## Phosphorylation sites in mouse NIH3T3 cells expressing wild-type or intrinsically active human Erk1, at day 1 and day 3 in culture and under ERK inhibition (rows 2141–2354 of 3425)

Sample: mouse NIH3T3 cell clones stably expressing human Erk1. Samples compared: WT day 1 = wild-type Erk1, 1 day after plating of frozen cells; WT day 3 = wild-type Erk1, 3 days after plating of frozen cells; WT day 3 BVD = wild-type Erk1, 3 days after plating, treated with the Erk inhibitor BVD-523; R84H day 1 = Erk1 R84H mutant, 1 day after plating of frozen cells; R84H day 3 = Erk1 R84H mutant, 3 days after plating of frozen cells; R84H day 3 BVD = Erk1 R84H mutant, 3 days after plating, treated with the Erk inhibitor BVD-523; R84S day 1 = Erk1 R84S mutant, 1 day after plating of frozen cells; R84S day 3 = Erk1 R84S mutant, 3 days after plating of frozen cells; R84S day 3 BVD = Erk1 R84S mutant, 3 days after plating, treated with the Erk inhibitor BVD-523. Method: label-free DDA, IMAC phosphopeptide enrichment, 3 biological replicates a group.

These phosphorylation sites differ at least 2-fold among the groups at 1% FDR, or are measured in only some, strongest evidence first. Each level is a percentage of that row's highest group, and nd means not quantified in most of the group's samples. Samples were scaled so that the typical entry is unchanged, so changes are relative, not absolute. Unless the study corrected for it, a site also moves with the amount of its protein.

symbol	site	accession	description	WT day 1	WT day 3	WT day 3 BVD	R84H day 1	R84H day 3	R84H day 3 BVD	R84S day 1	R84S day 3	R84S day 3 BVD
Rcor2	S213	Q8C796	REST corepressor 2	40	85	100	49	64	79	39	82	77
Stau2	S416	Q8CJ67	Double-stranded RNA-binding protein Staufen homolog 2	100	nd	nd	77	41	39	93	54	37
Dlgap4	T915	B1AZP2	Disks large-associated protein 4	100	40	45	89	68	52	100	62	83
Riok2	S332	Q9CQS5	Serine/threonine-protein kinase RIO2	nd	17	nd	nd	100	59	25	21	42
Sart1	S604	Q9Z315	U4/U6.U5 tri-snRNP-associated protein 1	nd	48	69	nd	31	68	20	nd	100
Tp53bp1	S571	P70399	TP53-binding protein 1	77	28	40	76	79	55	52	53	100
Cobll1	S647	Q3UMF0	Cordon-bleu protein-like 1	98	33	32	82	41	36	100	44	54
Rnaseh2a	S258	Q9CWY8	Ribonuclease H2 subunit A	31	58	68	36	78	76	42	59	100
Srsf3	S5	P84104	Serine/arginine-rich splicing factor 3	100	42	nd	82	27	nd	70	39	30
Sox6	S411	P40645	Transcription factor SOX-6	29	92	100	57	31	44	nd	27	29
Rbbp6	S517	P97868	E3 ubiquitin-protein ligase RBBP6	82	46	nd	82	32	40	100	49	37
Rbbp6	S773	P97868	E3 ubiquitin-protein ligase RBBP6	47	65	89	24	100	90	57	35	58
Gpsm1	S469	Q6IR34	G-protein-signaling modulator 1	100	97	90	59	48	39	68	60	43
Cby1	S20	Q9D1C2	Protein chibby homolog 1	100	69	46	84	34	40	72	67	38
Setd2	S753	E9Q5F9	Histone-lysine N-methyltransferase SETD2	nd	nd	49	100	41	39	94	nd	28
Raf1	S43	Q99N57	RAF proto-oncogene serine/threonine-protein kinase	59	98	100	36	57	37	49	82	56
Jcad	T484 and/or S486	Q5DTX6	Junctional cadherin 5-associated protein	63	100	81	38	66	87	55	98	90
Fsaf1	S67	Q8CIL4	40S small subunit processome assembly factor 1	100	35	27	75	43	71	81	61	78
Sfr1	S163	Q8BP27	Swi5-dependent recombination DNA repair protein 1 homolog	77	57	28	70	58	28	100	68	34
Ppp1r12a	S409	Q9DBR7	Protein phosphatase 1 regulatory subunit 12A	93	100	61	nd	45	40	99	61	43
Pola2	T127	P33611	DNA polymerase alpha subunit B	85	nd	11	70	63	nd	100	34	nd
Ube2o	S510	Q6ZPJ3	(E3-independent) E2 ubiquitin-conjugating enzyme UBE2O	nd	86	82	27	49	nd	52	100	nd
Nsun2	S723	Q1HFZ0	RNA cytosine C(5)-methyltransferase NSUN2	46	58	87	48	76	89	51	72	100
Cep170b	S1341	Q80U49	Centrosomal protein of 170 kDa protein B	100	88	56	76	29	39	88	81	31
Mki67	S2016	E9PVX6	Proliferation marker protein Ki-67	nd	9	nd	nd	nd	nd	100	nd	15
Mia2	S1228	Q91ZV0	Melanoma inhibitory activity protein 2	97	100	58	93	35	47	57	65	43
Lamtor1	T28	Q9CQ22	Ragulator complex protein LAMTOR1	100	36	41	65	35	nd	67	34	nd
Hmgn3	S93	Q9DCB1	High mobility group nucleosome-binding domain-containing protein 3	33	100	94	41	64	71	36	79	56
Kif18b	S499	Q6PFD6	Kinesin-like protein KIF18B	nd	nd	nd	100	nd	24	97	33	nd
Arhgap11a	S659	Q80Y19	Rho GTPase-activating protein 11A	100	34	28	58	49	42	96	40	50
Map4	S1124	P27546	Microtubule-associated protein 4	100	30	40	61	56	nd	63	55	67
Srgap2	S206	Q91Z67	SLIT-ROBO Rho GTPase-activating protein 2	100	46	nd	66	41	47	83	44	36
Trmt10c	S79	Q3UFY8	tRNA methyltransferase 10 homolog C	79	44	54	100	nd	65	86	33	nd
Prrc2a	S1302	Q7TSC1	Protein PRRC2A	nd	20	93	53	100	85	nd	59	87
Peak1	S691	Q69Z38	Inactive tyrosine-protein kinase PEAK1	71	44	38	95	43	46	100	60	38
Hsf1	S303	P38532	Heat shock factor protein 1	53	29	94	28	31	100	36	41	99
Rbm19	S944	Q8R3C6	Probable RNA-binding protein 19	nd	25	50	nd	nd	nd	76	100	nd
Bbx	S811	Q8VBW5	HMG box transcription factor BBX	42	84	91	44	100	99	45	71	97
Cep170	S482	Q6A065	Centrosomal protein of 170 kDa	100	21	76	50	nd	nd	nd	99	89
Htatsf1	S446	Q8BGC0	17S U2 SnRNP complex component HTATSF1	nd	46	nd	nd	90	100	32	nd	90
Iws1	S667	Q8C1D8	Protein IWS1 homolog	92	88	nd	100	nd	nd	75	46	nd
Sf1	S80	Q64213	Splicing factor 1	31	28	51	36	49	100	32	38	53
Hgsnat	S238	Q3UDW8	Heparan-alpha-glucosaminide N-acetyltransferase	100	nd	nd	nd	nd	30	69	nd	30
Cdc42bpb	S1692	Q7TT50	Serine/threonine-protein kinase MRCK beta	59	98	87	62	89	100	36	57	80
Ubr4	S181	A2AN08	E3 ubiquitin-protein ligase UBR4	nd	44	36	31	60	50	100	83	96
Mybbp1a	S1164	Q7TPV4	Myb-binding protein 1A	100	40	37	77	58	56	79	50	55
H1-4	S104	P43274	Histone H1.4	49	49	51	87	36	59	58	100	32
Actn4	S368	P57780	Alpha-actinin-4	nd	100	nd	nd	49	35	59	71	75
Nup98	S653	Q6PFD9	Nuclear pore complex protein Nup98-Nup96	87	44	31	63	nd	nd	100	52	nd
Atp6v0a1	T370 and/or Y371	Q9Z1G4	V-type proton ATPase 116 kDa subunit a 1	34	40	nd	61	nd	100	nd	98	70
Mef2d	S251	Q63943	Myocyte-specific enhancer factor 2D	88	nd	nd	64	33	nd	91	100	nd
Hirip3	T141	Q8BLH7	HIRA-interacting protein 3	48	74	25	47	47	41	55	100	75
Prrc2a	S1002	Q7TSC1	Protein PRRC2A	100	60	87	73	nd	44	84	51	29
Klhl22	T605	Q99JN2	Kelch-like protein 22	nd	nd	100	25	46	nd	41	55	58
Add3	S664	Q9QYB5	Gamma-adducin	58	nd	nd	51	37	25	100	58	26
Plcd1	S460	Q8R3B1	1-phosphatidylinositol 4,5-bisphosphate phosphodiesterase delta-1	44	72	78	32	97	99	45	83	100
Txnl1	S113	Q8CDN6	Thioredoxin-like protein 1	34	27	46	51	85	100	67	69	100
Myo9b	S1302	Q9QY06	Unconventional myosin-IXb	58	49	44	100	41	44	66	85	28
Map1b	S1257	P14873	Microtubule-associated protein 1B	nd	nd	17	48	100	22	nd	nd	10
Yy1	S247	Q00899	Transcriptional repressor protein YY1	32	71	64	49	100	67	54	86	70
Samd1	S150	D3YXK1	Sterile alpha motif domain-containing protein 1	100	64	42	97	46	50	98	84	52
Sorbs3	S412	Q9R1Z8	Vinexin	65	100	48	58	31	35	86	60	38
Polr2a	S1913	P08775	DNA-directed RNA polymerase II subunit RPB1	71	78	36	100	30	27	81	55	27
Inpp5f	S911	Q8CDA1	Phosphatidylinositide phosphatase SAC2	100	62	nd	91	nd	nd	97	42	nd
Arhgap29	S937	Q8CGF1	Rho GTPase-activating protein 29	nd	100	95	73	31	43	nd	nd	43
Bcl9	S104	Q9D219	B-cell CLL/lymphoma 9 protein	39	44	100	25	57	37	39	50	34
Rai14	S317	Q9EP71	Ankycorbin	100	nd	nd	53	nd	nd	64	25	nd
Gapdh	S208	P16858	Glyceraldehyde-3-phosphate dehydrogenase	67	74	92	39	86	78	31	75	100
Osbpl5	S746	Q9ER64	Oxysterol-binding protein-related protein 5	100	46	61	69	45	44	88	43	38
Znrf2	S75	Q71FD5	E3 ubiquitin-protein ligase ZNRF2	100	94	38	75	41	46	95	93	47
Bud13	T222	Q8R149	BUD13 homolog	91	89	49	100	47	44	nd	nd	33
Srrm2	S1535	Q8BTI8	Serine/arginine repetitive matrix protein 2	32	52	100	42	87	86	41	52	98
Srrm1	S664	Q52KI8	Serine/arginine repetitive matrix protein 1	31	72	100	48	62	72	35	60	71
Stip1	S481	Q60864	Stress-induced-phosphoprotein 1	31	59	100	60	70	70	48	82	96
Hnrnpa3	S359	Q8BG05	Heterogeneous nuclear ribonucleoprotein A3	68	67	29	96	91	75	83	100	64
Mprip	S485	P97434	Myosin phosphatase Rho-interacting protein	70	65	nd	100	nd	38	82	75	32
Pgk1	S415	P09411	Phosphoglycerate kinase 1	nd	nd	30	nd	81	100	nd	30	78
Cad	S1406	B2RQC6	Multifunctional protein CAD	42	66	65	38	58	33	42	100	54
Afdn	S1510	Q9QZQ1	Afadin	84	nd	nd	71	nd	29	100	39	27
Irs2	S616	P81122	Insulin receptor substrate 2	nd	100	nd	48	nd	29	nd	nd	nd
Znf638	S1571	Q61464	Zinc finger protein 638	100	39	37	nd	nd	43	86	43	41
Ranbp10	S490	Q6VN19	Ran-binding protein 10	46	100	100	50	99	91	40	65	92
Tgfb1i1	S403	Q62219	Transforming growth factor beta-1-induced transcript 1 protein	nd	72	100	nd	32	38	nd	27	42
Stk24	T172	Q99KH8	Serine/threonine-protein kinase 24	46	72	nd	64	nd	100	62	98	73
Golm1	S375	Q91XA2	Golgi membrane protein 1	88	100	nd	nd	nd	21	nd	nd	26
Son	S1794	Q9QX47	Protein SON	40	50	100	54	91	94	46	69	94
Clasp2	S333	Q8BRT1	CLIP-associating protein 2	nd	nd	nd	95	nd	32	100	61	nd
Usp1	S474	Q8BJQ2	Ubiquitin carboxyl-terminal hydrolase 1	87	40	35	100	76	72	95	64	70
Ttc28	S2098	Q80XJ3	Tetratricopeptide repeat protein 28	81	nd	nd	100	nd	nd	nd	29	nd
Eif3b	S120	Q8JZQ9	Eukaryotic translation initiation factor 3 subunit B	58	79	88	42	83	100	46	74	99
Homer3	S159	Q99JP6	Homer protein homolog 3	32	50	nd	58	100	90	28	76	56
Fgd1	S116	P52734	FYVE, RhoGEF and PH domain-containing protein 1	84	100	47	68	31	34	57	66	35
Tjp2	S684	Q9Z0U1	Tight junction protein 2	92	30	76	100	82	64	80	58	56
Leo1	S615	Q5XJE5	RNA polymerase-associated protein LEO1	nd	12	43	nd	92	61	nd	20	100
Amotl2	S752	Q8K371	Angiomotin-like protein 2	68	69	100	31	44	43	50	55	88
Map9	S160	Q3TRR0	Microtubule-associated protein 9	43	68	100	32	44	nd	nd	40	64
Cep170b	S709	Q80U49	Centrosomal protein of 170 kDa protein B	66	79	nd	100	nd	nd	64	40	nd
Arhgap21	S1729	Q6DFV3	Rho GTPase-activating protein 21	93	100	34	59	nd	nd	50	52	nd
Tmcc3	S4	Q8R310	Transmembrane and coiled-coil domain protein 3	75	51	nd	100	nd	46	90	46	29
Irs2	S1151	P81122	Insulin receptor substrate 2	100	66	nd	35	nd	nd	88	45	nd
Hnrnpm	S617	Q9D0E1	Heterogeneous nuclear ribonucleoprotein M	59	69	nd	91	32	37	76	100	31
Kif22	S407	Q3V300	Kinesin-like protein KIF22	100	34	nd	91	34	49	96	58	50
Mff	S146	Q6PCP5	Mitochondrial fission factor	98	100	36	84	nd	31	83	71	nd
Rras2	S186	P62071	Ras-related protein R-Ras2	84	100	57	58	51	31	76	61	43
Ice1	S676	E9Q286	Little elongation complex subunit 1	89	44	36	100	61	41	85	86	50
Cbx5	S13	Q61686	Chromobox protein homolog 5	100	nd	nd	nd	15	nd	14	12	70
Map4	S99	P27546	Microtubule-associated protein 4	47	85	98	46	71	100	40	72	72
Hps5	S693	P59438	BLOC-2 complex member HPS5	50	99	100	38	74	nd	48	76	nd
Tln1	S405	P26039	Talin-1	27	64	69	44	100	41	45	67	58
Tmprss11e	S184 and/or T185 and/or T188	Q5S248	Transmembrane protease serine 11E	nd	nd	nd	100	35	nd	nd	23	24
Larp1	S201	Q6ZQ58	La-related protein 1	43	58	100	28	72	62	45	34	71
Prune2	S583	Q52KR3	Protein prune homolog 2	100	nd	nd	nd	38	31	88	61	44
Cux1	S1506	P53564	Homeobox protein cut-like 1	34	71	nd	nd	57	55	37	100	66
Add3	S461	Q9QYB5	Gamma-adducin	80	84	32	62	58	48	nd	100	49
Dsn1	S79	Q9CYC5	Kinetochore-associated protein DSN1 homolog	97	39	46	82	68	54	100	54	76
Brms1l	S197	Q3U1T3	Breast cancer metastasis-suppressor 1-like protein	84	54	36	86	76	65	100	70	61
Kifap3	S60	P70188	Kinesin-associated protein 3	36	47	100	37	87	56	31	42	65
Psat1	S344	Q99K85	Phosphoserine aminotransferase	52	68	92	51	72	81	39	63	100
Triobp	S1604	Q99KW3	TRIO and F-actin-binding protein	65	35	40	74	46	44	100	58	50
Patl1	T194	Q3TC46	Protein PAT1 homolog 1	72	69	84	100	42	65	76	58	55
Emilin2	S636	Q8K482	EMILIN-2	56	57	100	29	40	47	29	61	72
Map4	T847	P27546	Microtubule-associated protein 4	67	90	64	100	38	51	59	66	39
Ptpn23	T744	Q6PB44	Tyrosine-protein phosphatase non-receptor type 23	45	43	100	33	38	60	36	34	61
Tcof1	S419	O08784	Treacle protein	nd	nd	25	nd	11	100	nd	nd	72
Scrib	S1206	Q80U72	Protein scribble homolog	47	68	94	45	86	100	47	66	82
Ccdc6	S412	D3YZP9	Coiled-coil domain-containing protein 6	36	76	100	50	62	77	41	46	79
Gpi	T109	P06745	Glucose-6-phosphate isomerase	40	45	64	68	86	100	44	64	91
Luzp1	S612	Q8R4U7	Leucine zipper protein 1	34	70	36	41	39	41	30	100	31
Zc3hc1	S394	Q80YV2	Zinc finger C3HC-type protein 1	100	76	43	89	63	44	95	78	73
Tnks1bp1	S1643	P58871	182 kDa tankyrase-1-binding protein	57	nd	nd	70	nd	13	100	nd	19
Srsf7	S262	Q8BL97	Serine/arginine-rich splicing factor 7	43	38	64	44	97	100	46	45	95
Pdzrn3	S775	Q69ZS0	E3 ubiquitin-protein ligase PDZRN3	76	84	100	34	90	88	45	58	68
Kif20b	S950	Q80WE4	Kinesin-like protein KIF20B	77	56	27	61	52	42	100	56	63
Mki67	S373	E9PVX6	Proliferation marker protein Ki-67	64	nd	nd	71	nd	nd	100	32	nd
Ensa	S109	P60840	Alpha-endosulfine	31	100	nd	52	nd	nd	48	51	nd
Eif3b	S123	Q8JZQ9	Eukaryotic translation initiation factor 3 subunit B	57	78	88	43	83	100	45	74	100
Desi1	S25	Q9CQT7	Desumoylating isopeptidase 1	64	nd	nd	76	nd	nd	100	39	nd
Vps35	S7	Q9EQH3	Vacuolar protein sorting-associated protein 35	29	39	46	71	76	51	84	100	75
Rere	S675	Q80TZ9	Arginine-glutamic acid dipeptide repeats protein	35	48	40	62	100	88	51	90	71
Bop1	S11	P97452	Ribosome biogenesis protein BOP1	62	46	43	77	47	32	100	38	40
Supt5h	S664	O55201	Transcription elongation factor SPT5	82	34	nd	87	nd	nd	100	nd	nd
Pak3	S186	Q61036	Serine/threonine-protein kinase PAK 3	58	63	100	36	47	54	43	43	55
Morc2a	S854	Q69ZX6	ATPase MORC2A	75	88	54	34	nd	40	62	31	100
Nhsl3	S445	A2A7S8	NHS-like protein 3	nd	34	nd	100	nd	nd	57	30	nd
Vgll4	S58	Q80V24	Transcription cofactor vestigial-like protein 4	90	nd	nd	100	nd	nd	64	42	nd
Prr14	S140	Q7TPN9	Proline-rich protein 14	52	45	34	100	45	28	97	53	40
Ebag9	S36	Q9D0V7	Receptor-binding cancer antigen expressed on SiSo cells	30	58	62	29	100	71	27	69	63
Dvl2	S616	Q60838	Segment polarity protein dishevelled homolog DVL-2	41	63	94	48	76	100	36	52	88
Fyco1	T372	Q8VDC1	FYVE and coiled-coil domain-containing protein 1	57	56	100	38	50	49	37	44	47
Znf532	S851	Q6NXK2	Zinc finger protein 532	38	39	28	55	96	100	43	65	87
Rai14	S358	Q9EP71	Ankycorbin	100	35	51	75	43	52	93	51	79
Tle4	S292	Q62441	Transducin-like enhancer protein 4	48	78	100	40	70	89	42	66	91
Apbb1ip	S537	Q8R5A3	Amyloid beta A4 precursor protein-binding family B member 1-interacting protein	64	31	39	100	30	37	70	33	37
Nop56	S543	Q9D6Z1	Nucleolar protein 56	62	44	84	51	87	89	62	57	100
Cul3	S737	Q9JLV5	Cullin-3	49	48	87	57	63	100	45	38	55
Ahctf1	S1214	Q8CJF7	Protein ELYS	35	16	nd	100	nd	15	42	nd	nd
Fam76b	T215	Q80XP8	Protein FAM76B	80	28	nd	100	nd	nd	95	46	nd
Dbnl	S277	Q62418	Drebrin-like protein	100	77	nd	62	nd	nd	39	28	nd
Sun2	S55	Q8BJS4	SUN domain-containing protein 2	100	75	nd	71	48	37	89	85	39
Dpysl3	T509	Q62188	Dihydropyrimidinase-related protein 3	51	33	27	100	57	57	95	51	73
Prr12	S648	E9PYL2	Proline-rich protein 12	nd	nd	nd	13	19	nd	nd	40	100
Cd44	T726	P15379	CD44 antigen	65	44	43	61	58	79	79	100	53
Asap1	S1045	Q9QWY8	Arf-GAP with SH3 domain, ANK repeat and PH domain-containing protein 1	79	87	43	60	35	36	100	50	43
Otud4	S442	B2RRE7	OTU domain-containing protein 4	nd	nd	35	nd	100	68	nd	82	82
Nkap	S155 and/or T159	Q9D0F4	NF-kappa-B-activating protein	49	33	66	47	85	100	57	44	67
Usp47	S934	Q8BY87	Ubiquitin carboxyl-terminal hydrolase 47	49	58	100	43	69	72	37	41	71
Prrc2c	S2638	Q3TLH4	Protein PRRC2C	nd	32	nd	nd	nd	nd	100	nd	nd
Uvrag	S549	Q8K245	UV radiation resistance-associated protein	73	80	100	81	67	43	69	63	36
Gtse1	S599	Q8R080	G2 and S phase-expressed protein 1	100	nd	nd	87	nd	52	80	34	56
Ckap4	S19	Q8BMK4	Cytoskeleton-associated protein 4	100	nd	27	nd	29	nd	nd	39	nd
Tcof1	S593	O08784	Treacle protein	100	76	76	65	37	47	77	70	52
Senp7	S12	Q8BUH8	Sentrin-specific protease 7	82	100	81	nd	46	31	56	66	nd
Kmt2a	S3032	P55200	Histone-lysine N-methyltransferase 2A	100	65	nd	nd	49	29	100	92	44
Nrbp1	T433	Q99J45	Nuclear receptor-binding protein	48	69	100	51	70	88	42	54	71
Eif4g1	S1597	Q6NZJ6	Eukaryotic translation initiation factor 4 gamma 1	27	44	100	56	60	70	41	52	67
Synpo	S833	Q8CC35	Synaptopodin	83	77	48	100	48	46	86	62	32
Mecom	S1041	P14404	Histone-lysine N-methyltransferase MECOM	71	100	78	97	41	38	69	49	33
Dock1	S1858	Q8BUR4	Dedicator of cytokinesis protein 1	29	nd	nd	45	100	nd	nd	nd	81
Tmpo	T153	Q61033	Lamina-associated polypeptide 2, isoforms alpha/zeta	20	26	nd	16	48	100	37	36	46
Nono	T15	Q99K48	Non-POU domain-containing octamer-binding protein	nd	nd	nd	70	nd	nd	100	nd	28
Mark2	S483	Q05512	Serine/threonine-protein kinase MARK2	100	82	74	90	45	52	91	60	42
Bcl9	S278	Q9D219	B-cell CLL/lymphoma 9 protein	37	82	82	55	100	81	46	75	87
Fip1l1	S280	Q9D824	Pre-mRNA 3'-end-processing factor FIP1	83	86	nd	100	35	43	91	62	46
Ubxn6	S78	Q99PL6	UBX domain-containing protein 6	100	67	nd	nd	nd	nd	nd	29	nd
Epb41l1	T475	Q9Z2H5	Band 4.1-like protein 1	72	34	nd	96	48	41	100	37	33
Glce	S73	Q9EPS3	D-glucuronyl C5-epimerase	94	100	92	35	33	44	53	54	54
Cd44	S742	P15379	CD44 antigen	73	32	29	100	52	65	85	36	55
Hcfc1	S2030	Q61191	Host cell factor 1	100	39	45	74	49	53	92	56	43
Helb	S402	Q6NVF4	DNA helicase B	51	66	96	43	100	89	50	62	83
Ralgapa1	S772	Q6GYP7	Ral GTPase-activating protein subunit alpha-1	85	99	73	100	56	57	86	86	42
Srrm2	S2404	Q8BTI8	Serine/arginine repetitive matrix protein 2	87	82	52	100	37	55	67	87	44
Stim1	S519	P70302	Stromal interaction molecule 1	100	87	45	34	36	nd	59	42	nd
Safb	S24	D3YXK2	Scaffold attachment factor B1	41	50	72	51	75	100	34	77	72
Rb1	S800	P13405	Retinoblastoma-associated protein	69	82	nd	54	32	nd	nd	100	nd
Yeats2	S446	Q3TUF7	YEATS domain-containing protein 2	80	36	35	100	53	59	91	56	54
Gpsm2	S564	Q8VDU0	G-protein-signaling modulator 2	100	nd	nd	76	39	31	89	70	34
Khdrbs1	S38	Q60749	KH domain-containing, RNA-binding, signal transduction-associated protein 1	95	nd	nd	nd	nd	nd	100	33	nd
Mark3	S543	Q03141	MAP/microtubule affinity-regulating kinase 3	80	89	nd	100	nd	nd	100	43	nd
Taf12	S51	Q8VE65	Transcription initiation factor TFIID subunit 12	45	55	82	56	62	100	37	57	70
Zranb2	S290	Q9R020	Zinc finger Ran-binding domain-containing protein 2	55	100	61	92	54	39	61	88	34
Jade1	S90	Q6ZPI0	Protein Jade-1	93	69	42	68	48	35	100	66	52
Pcm1	S859	Q9R0L6	Pericentriolar material 1 protein	45	44	nd	51	100	97	35	52	77
Ythdc1	S309	E9Q5K9	YTH domain-containing protein 1	43	45	86	60	100	98	51	64	83
Rfc1	S244	P35601	Replication factor C subunit 1	55	100	62	37	49	40	51	64	50
Osbp	S336	Q3B7Z2	Oxysterol-binding protein 1	nd	33	nd	91	61	nd	100	56	nd
Klc2	S443	O88448	Kinesin light chain 2	92	39	nd	100	57	57	91	42	51
Arid5a	S24	Q3U108	AT-rich interactive domain-containing protein 5A	33	66	55	80	100	76	36	64	62
Usp16	S531	Q99LG0	Ubiquitin carboxyl-terminal hydrolase 16	56	69	100	35	79	94	49	87	96
Tox4	S178	Q8BU11	TOX high mobility group box family member 4	38	51	100	31	70	50	34	53	84
Gramd1a	S269	Q8VEF1	Protein Aster-A	54	66	83	52	83	100	32	61	58
Phf20l1	S368	Q8CCJ9	PHD finger protein 20-like protein 1	81	65	46	74	48	41	100	nd	36
Irf2bp1	S421	Q8R3Y8	Interferon regulatory factor 2-binding protein 1	84	69	46	100	44	35	98	80	39
Dennd5b	S1076	A2RSQ0	DENN domain-containing protein 5B	100	90	64	nd	31	nd	66	81	34
Mcm6	S413	P97311	DNA replication licensing factor MCM6	42	59	73	50	93	85	58	86	100